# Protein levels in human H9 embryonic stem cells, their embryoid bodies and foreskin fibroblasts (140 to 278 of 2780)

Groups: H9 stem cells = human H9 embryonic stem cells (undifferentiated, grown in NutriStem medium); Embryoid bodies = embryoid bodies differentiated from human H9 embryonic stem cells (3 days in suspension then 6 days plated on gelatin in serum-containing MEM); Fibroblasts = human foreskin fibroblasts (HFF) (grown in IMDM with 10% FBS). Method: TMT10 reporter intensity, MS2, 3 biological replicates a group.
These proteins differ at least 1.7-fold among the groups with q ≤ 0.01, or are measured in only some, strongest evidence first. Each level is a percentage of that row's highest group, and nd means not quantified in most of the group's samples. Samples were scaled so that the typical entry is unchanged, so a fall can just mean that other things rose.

OCC1 – Overexpressed in colon carcinoma 1 protein | H9 stem cells = 14, Embryoid bodies = 16, Fibroblasts = 100
COL2A1 – Collagen alpha-1(II) chain | H9 stem cells = 20, Embryoid bodies = 100, Fibroblasts = 31
THBS3 – Thrombospondin-3 | H9 stem cells = 19, Embryoid bodies = 39, Fibroblasts = 100
STOM – Stomatin | H9 stem cells = 21, Embryoid bodies = 51, Fibroblasts = 100
CCDC92 – Coiled-coil domain-containing protein 92 | H9 stem cells = 17, Embryoid bodies = 35, Fibroblasts = 100
GREM1 – Gremlin-1 | H9 stem cells = 21, Embryoid bodies = 25, Fibroblasts = 100
MBNL2 – Muscleblind-like protein 2 | H9 stem cells = 18, Embryoid bodies = 51, Fibroblasts = 100
MT1X – Metallothionein-1X | H9 stem cells = 27, Embryoid bodies = 18, Fibroblasts = 100
BEND5 – BEN domain-containing protein 5 | H9 stem cells = 17, Embryoid bodies = 35, Fibroblasts = 100
MOXD1 – DBH-like monooxygenase protein 1 | H9 stem cells = 20, Embryoid bodies = 42, Fibroblasts = 100
SCD – Stearoyl-CoA desaturase | H9 stem cells = 100, Embryoid bodies = 31, Fibroblasts = 18
HSPB1 – Heat shock protein beta-1 | H9 stem cells = 22, Embryoid bodies = 26, Fibroblasts = 100
KRT7 – Keratin, type II cytoskeletal 7 | H9 stem cells = 22, Embryoid bodies = 27, Fibroblasts = 100
FRMD6 – FERM domain-containing protein 6 | H9 stem cells = 22, Embryoid bodies = 26, Fibroblasts = 100
GSTO1 – Glutathione S-transferase omega-1 | H9 stem cells = 22, Embryoid bodies = 27, Fibroblasts = 100
SCARB2 – Lysosome membrane protein 2 | H9 stem cells = 22, Embryoid bodies = 37, Fibroblasts = 100
RAB3B – Ras-related protein Rab-3B | H9 stem cells = 25, Embryoid bodies = 23, Fibroblasts = 100
SLC4A4 – Electrogenic sodium bicarbonate cotransporter 1 | H9 stem cells = 18, Embryoid bodies = 20, Fibroblasts = 100
FANCL – E3 ubiquitin-protein ligase FANCL | H9 stem cells = 10, Embryoid bodies = 27, Fibroblasts = 100
PAX6 – Paired box protein Pax-6 | H9 stem cells = 20, Embryoid bodies = 100, Fibroblasts = 28
GALNT5 – Polypeptide N-acetylgalactosaminyltransferase 5 | H9 stem cells = 23, Embryoid bodies = 20, Fibroblasts = 100
CSPG4 – Chondroitin sulfate proteoglycan 4 | H9 stem cells = 22, Embryoid bodies = 23, Fibroblasts = 100
PCDH1 – Protocadherin-1 | H9 stem cells = 100, Embryoid bodies = 34, Fibroblasts = 22
SP100 – Nuclear autoantigen Sp-100 | H9 stem cells = 22, Embryoid bodies = 20, Fibroblasts = 100
SERPINB7 – Serpin B7 | H9 stem cells = 21, Embryoid bodies = 19, Fibroblasts = 100
UBASH3B – Ubiquitin-associated and SH3 domain-containing protein B | H9 stem cells = 23, Embryoid bodies = 25, Fibroblasts = 100
TBC1D2 – TBC1 domain family member 2A | H9 stem cells = 23, Embryoid bodies = 25, Fibroblasts = 100
CASP4 – Caspase-4 | H9 stem cells = 16, Embryoid bodies = 24, Fibroblasts = 100
VANGL2 – Vang-like protein 2 | H9 stem cells = 79, Embryoid bodies = 100, Fibroblasts = 23
MYLK – Myosin light chain kinase, smooth muscle | H9 stem cells = 23, Embryoid bodies = 31, Fibroblasts = 100
NCALD – Neurocalcin-delta | H9 stem cells = 20, Embryoid bodies = 100, Fibroblasts = 22
PHLDA2 – Pleckstrin homology-like domain family A member 2 | H9 stem cells = 20, Embryoid bodies = 20, Fibroblasts = 100
TNFRSF11B – Tumor necrosis factor receptor superfamily member 11B | H9 stem cells = 19, Embryoid bodies = 21, Fibroblasts = 100
CD59 – CD59 glycoprotein | H9 stem cells = 18, Embryoid bodies = 22, Fibroblasts = 100
PLAUR – Urokinase plasminogen activator surface receptor | H9 stem cells = 21, Embryoid bodies = 21, Fibroblasts = 100
MMP3 – Stromelysin-1 | H9 stem cells = 20, Embryoid bodies = 21, Fibroblasts = 100
CBR3 – Carbonyl reductase [NADPH] 3 | H9 stem cells = 25, Embryoid bodies = 24, Fibroblasts = 100
FOXD3 – Forkhead box protein D3 | H9 stem cells = 100, Embryoid bodies = 19, Fibroblasts = 16
DNMT3B – DNA (cytosine-5)-methyltransferase 3B | H9 stem cells = 100, Embryoid bodies = 32, Fibroblasts = 23
CAT – Catalase | H9 stem cells = 23, Embryoid bodies = 30, Fibroblasts = 100
ADAMTSL1 – ADAMTS-like protein 1 | H9 stem cells = 20, Embryoid bodies = 21, Fibroblasts = 100
CRABP1 – Cellular retinoic acid-binding protein 1 | H9 stem cells = 30, Embryoid bodies = 100, Fibroblasts = 24
NDRG1 – Protein NDRG1 | H9 stem cells = 24, Embryoid bodies = 31, Fibroblasts = 100
ITPRID2 – Protein ITPRID2 | H9 stem cells = 23, Embryoid bodies = 34, Fibroblasts = 100
STXBP5 – Syntaxin-binding protein 5 | H9 stem cells = 25, Embryoid bodies = 21, Fibroblasts = 100
PAPSS2 – Bifunctional 3'-phosphoadenosine 5'-phosphosulfate synthase 2 | H9 stem cells = 27, Embryoid bodies = 24, Fibroblasts = 100
CRIM1 – Cysteine-rich motor neuron 1 protein | H9 stem cells = 23, Embryoid bodies = 32, Fibroblasts = 100
IGFBP3 – Insulin-like growth factor-binding protein 3 | H9 stem cells = 23, Embryoid bodies = 25, Fibroblasts = 100
GSN – Gelsolin | H9 stem cells = 24, Embryoid bodies = 31, Fibroblasts = 100
NAV3 – Neuron navigator 3 | H9 stem cells = 19, Embryoid bodies = 25, Fibroblasts = 100
IFIT5 – Interferon-induced protein with tetratricopeptide repeats 5 | H9 stem cells = 24, Embryoid bodies = 33, Fibroblasts = 100
NIBAN2 – Protein Niban 2 | H9 stem cells = 25, Embryoid bodies = 25, Fibroblasts = 100
HMGCS1 – Hydroxymethylglutaryl-CoA synthase, cytoplasmic | H9 stem cells = 100, Embryoid bodies = 37, Fibroblasts = 24
SMTN – Smoothelin | H9 stem cells = 24, Embryoid bodies = 25, Fibroblasts = 100
ITPKC – Inositol-trisphosphate 3-kinase C | H9 stem cells = 21, Embryoid bodies = 28, Fibroblasts = 100
AASDH – Beta-alanine-activating enzyme | H9 stem cells = 19, Embryoid bodies = 32, Fibroblasts = 100
SFRP2 – Secreted frizzled-related protein 2 | H9 stem cells = 27, Embryoid bodies = 100, Fibroblasts = 23
CTHRC1 – Collagen triple helix repeat-containing protein 1 | H9 stem cells = 23, Embryoid bodies = 29, Fibroblasts = 100
TMSB15B/TMSB15A – Thymosin beta-15B | H9 stem cells = 31, Embryoid bodies = 100, Fibroblasts = 14
FILIP1L – Filamin A-interacting protein 1-like | H9 stem cells = 25, Embryoid bodies = 28, Fibroblasts = 100
HAPLN1 – Hyaluronan and proteoglycan link protein 1 | H9 stem cells = 19, Embryoid bodies = 100, Fibroblasts = 28
RBP1 – Retinol-binding protein 1 | H9 stem cells = 27, Embryoid bodies = 100, Fibroblasts = 23
SAMD9 – Sterile alpha motif domain-containing protein 9 | H9 stem cells = 17, Embryoid bodies = 16, Fibroblasts = 100
NRP1 – Neuropilin-1 | H9 stem cells = 19, Embryoid bodies = 24, Fibroblasts = 100
EMP3 – Epithelial membrane protein 3 | H9 stem cells = 21, Embryoid bodies = 25, Fibroblasts = 100
SERPINB6 – Serpin B6 | H9 stem cells = 24, Embryoid bodies = 40, Fibroblasts = 100
PRRX1 – Paired mesoderm homeobox protein 1 | H9 stem cells = 12, Embryoid bodies = 17, Fibroblasts = 100
EFEMP2 – EGF-containing fibulin-like extracellular matrix protein 2 | H9 stem cells = 23, Embryoid bodies = 55, Fibroblasts = 100
ANOS1 – Anosmin-1 | H9 stem cells = 100, Embryoid bodies = 35, Fibroblasts = 25
COL5A2 – Collagen alpha-2(V) chain | H9 stem cells = 25, Embryoid bodies = 40, Fibroblasts = 100
TWF1 – Twinfilin-1 | H9 stem cells = 25, Embryoid bodies = 33, Fibroblasts = 100
RNH1 – Ribonuclease inhibitor | H9 stem cells = 22, Embryoid bodies = 29, Fibroblasts = 100
RBPMS2 – RNA-binding protein with multiple splicing 2 | H9 stem cells = 100, Embryoid bodies = 39, Fibroblasts = 25
CTSZ – Cathepsin Z | H9 stem cells = 25, Embryoid bodies = 44, Fibroblasts = 100
DES – Desmin | H9 stem cells = 35, Embryoid bodies = 23, Fibroblasts = 100
CNTFR – Ciliary neurotrophic factor receptor subunit alpha | H9 stem cells = 21, Embryoid bodies = 100, Fibroblasts = 23
RCN3 – Reticulocalbin-3 | H9 stem cells = 30, Embryoid bodies = 25, Fibroblasts = 100
S100A11 – Protein S100-A11 | H9 stem cells = 21, Embryoid bodies = 23, Fibroblasts = 100
IFIT3 – Interferon-induced protein with tetratricopeptide repeats 3 | H9 stem cells = 25, Embryoid bodies = 25, Fibroblasts = 100
CAVIN2 – Caveolae-associated protein 2 | H9 stem cells = 14, Embryoid bodies = 16, Fibroblasts = 100
TMEM97 – Sigma intracellular receptor 2 | H9 stem cells = 100, Embryoid bodies = 82, Fibroblasts = 23
HLA-DQB1 – HLA class II histocompatibility antigen, DQ beta 1 chain | H9 stem cells = 100, Embryoid bodies = 60, Fibroblasts = 20
LIMA1 – LIM domain and actin-binding protein 1 | H9 stem cells = 26, Embryoid bodies = 27, Fibroblasts = 100
PSMB10 – Proteasome subunit beta type-10 | H9 stem cells = 18, Embryoid bodies = 18, Fibroblasts = 100
SOX3 – Transcription factor SOX-3 | H9 stem cells = 70, Embryoid bodies = 100, Fibroblasts = 25
CAPN2 – Calpain-2 catalytic subunit | H9 stem cells = 26, Embryoid bodies = 39, Fibroblasts = 100
ITGA3 – Integrin alpha-3 | H9 stem cells = 26, Embryoid bodies = 31, Fibroblasts = 100
FMN2 – Formin-2 | H9 stem cells = 25, Embryoid bodies = 31, Fibroblasts = 100
SEMA7A – Semaphorin-7A | H9 stem cells = 27, Embryoid bodies = 27, Fibroblasts = 100
CPT1A – Carnitine O-palmitoyltransferase 1, liver isoform | H9 stem cells = 26, Embryoid bodies = 28, Fibroblasts = 100
FADS2 – Acyl-CoA 6-desaturase | H9 stem cells = 100, Embryoid bodies = 47, Fibroblasts = 25
COL4A5 – Collagen alpha-5(IV) chain | H9 stem cells = 23, Embryoid bodies = 60, Fibroblasts = 100
NEXN – Nexilin | H9 stem cells = 26, Embryoid bodies = 39, Fibroblasts = 100
GALNT6 – Polypeptide N-acetylgalactosaminyltransferase 6 | H9 stem cells = 26, Embryoid bodies = 22, Fibroblasts = 100
TNFRSF8 – Tumor necrosis factor receptor superfamily member 8 | H9 stem cells = 100, Embryoid bodies = 36, Fibroblasts = 23
SALL4 – Sal-like protein 4 | H9 stem cells = 100, Embryoid bodies = 76, Fibroblasts = 26
POSTN – Periostin | H9 stem cells = 24, Embryoid bodies = 32, Fibroblasts = 100
GPC4 – Glypican-4 | H9 stem cells = 100, Embryoid bodies = 68, Fibroblasts = 25
ARHGAP18 – Rho GTPase-activating protein 18 | H9 stem cells = 26, Embryoid bodies = 29, Fibroblasts = 100
KCTD14 – BTB/POZ domain-containing protein KCTD14 | H9 stem cells = 100, Embryoid bodies = 41, Fibroblasts = 22
GINM1 – Glycoprotein integral membrane protein 1 | H9 stem cells = 34, Embryoid bodies = 22, Fibroblasts = 100
NFIX – Nuclear factor 1 X-type | H9 stem cells = 23, Embryoid bodies = 23, Fibroblasts = 100
NCEH1 – Neutral cholesterol ester hydrolase 1 | H9 stem cells = 24, Embryoid bodies = 27, Fibroblasts = 100
ALCAM – CD166 antigen | H9 stem cells = 26, Embryoid bodies = 40, Fibroblasts = 100
ATP2B4 – Plasma membrane calcium-transporting ATPase 4 | H9 stem cells = 25, Embryoid bodies = 36, Fibroblasts = 100
EHD3 – EH domain-containing protein 3 | H9 stem cells = 31, Embryoid bodies = 27, Fibroblasts = 100
PODXL – Podocalyxin | H9 stem cells = 100, Embryoid bodies = 53, Fibroblasts = 26
HERC4 – Probable E3 ubiquitin-protein ligase HERC4 | H9 stem cells = 27, Embryoid bodies = 30, Fibroblasts = 100
TPM2 – Beta tropomyosin isoform | H9 stem cells = 26, Embryoid bodies = 39, Fibroblasts = 100
OAS3 – 2'-5'-oligoadenylate synthase 3 | H9 stem cells = 23, Embryoid bodies = 25, Fibroblasts = 100
TGFBR2 – TGF-beta receptor type-2 | H9 stem cells = 23, Embryoid bodies = 22, Fibroblasts = 100
ARID5B – AT-rich interactive domain-containing protein 5B | H9 stem cells = 18, Embryoid bodies = 29, Fibroblasts = 100
MBD2 – Methyl-CpG-binding domain protein 2 | H9 stem cells = 20, Embryoid bodies = 29, Fibroblasts = 100
ENO3 – Beta-enolase | H9 stem cells = 27, Embryoid bodies = 100, Fibroblasts = 32
APOBEC3C – DNA dC->dU-editing enzyme APOBEC-3C | H9 stem cells = 33, Embryoid bodies = 24, Fibroblasts = 100
STAT6 – Signal transducer and activator of transcription 6 | H9 stem cells = 28, Embryoid bodies = 27, Fibroblasts = 100
SYT6 – Synaptotagmin-6 | H9 stem cells = 100, Embryoid bodies = 41, Fibroblasts = 24
FXYD7 – FXYD domain-containing ion transport regulator 7 | H9 stem cells = 100, Embryoid bodies = 40, Fibroblasts = 22
CAST – Calpastatin | H9 stem cells = 25, Embryoid bodies = 39, Fibroblasts = 100
AFM – Afamin | H9 stem cells = 100, Embryoid bodies = 28, Fibroblasts = 27
TACC1 – Transforming acidic coiled-coil-containing protein 1 | H9 stem cells = 26, Embryoid bodies = 34, Fibroblasts = 100
DOCK10 – Dedicator of cytokinesis protein 10 | H9 stem cells = 27, Embryoid bodies = 32, Fibroblasts = 100
ERICH5 – Glutamate-rich protein 5 | H9 stem cells = 23, Embryoid bodies = 100, Fibroblasts = 25
LTBP2 – Latent-transforming growth factor beta-binding protein 2 | H9 stem cells = 25, Embryoid bodies = 47, Fibroblasts = 100
PDGFRB – Platelet-derived growth factor receptor beta | H9 stem cells = 26, Embryoid bodies = 36, Fibroblasts = 100
FGF2 – Fibroblast growth factor 2 | H9 stem cells = 34, Embryoid bodies = 27, Fibroblasts = 100
CDA – Cytidine deaminase | H9 stem cells = 24, Embryoid bodies = 23, Fibroblasts = 100
ABLIM3 – Actin-binding LIM protein 3 | H9 stem cells = 21, Embryoid bodies = 22, Fibroblasts = 100
CKAP4 – Cytoskeleton-associated protein 4 | H9 stem cells = 27, Embryoid bodies = 39, Fibroblasts = 100
SCG3 – Secretogranin-3 | H9 stem cells = 100, Embryoid bodies = 38, Fibroblasts = 20
PDLIM2 – PDZ and LIM domain protein 2 | H9 stem cells = 25, Embryoid bodies = 37, Fibroblasts = 100
MACROH2A2 – Core histone macro-H2A.2 | H9 stem cells = 33, Embryoid bodies = 100, Fibroblasts = 28
F3 – Tissue factor | H9 stem cells = 23, Embryoid bodies = 24, Fibroblasts = 100
APOL2 – Apolipoprotein L2 | H9 stem cells = 34, Embryoid bodies = 28, Fibroblasts = 100
NR2F1 – COUP transcription factor 1 | H9 stem cells = 19, Embryoid bodies = 100, Fibroblasts = 54
GRAMD2B – GRAM domain-containing protein 2B | H9 stem cells = 26, Embryoid bodies = 29, Fibroblasts = 100
MME – Neprilysin | H9 stem cells = 28, Embryoid bodies = 30, Fibroblasts = 100
VRTN – Vertnin | H9 stem cells = 100, Embryoid bodies = 41, Fibroblasts = 28
TRHDE – Thyrotropin-releasing hormone-degrading ectoenzyme | H9 stem cells = 22, Embryoid bodies = 21, Fibroblasts = 100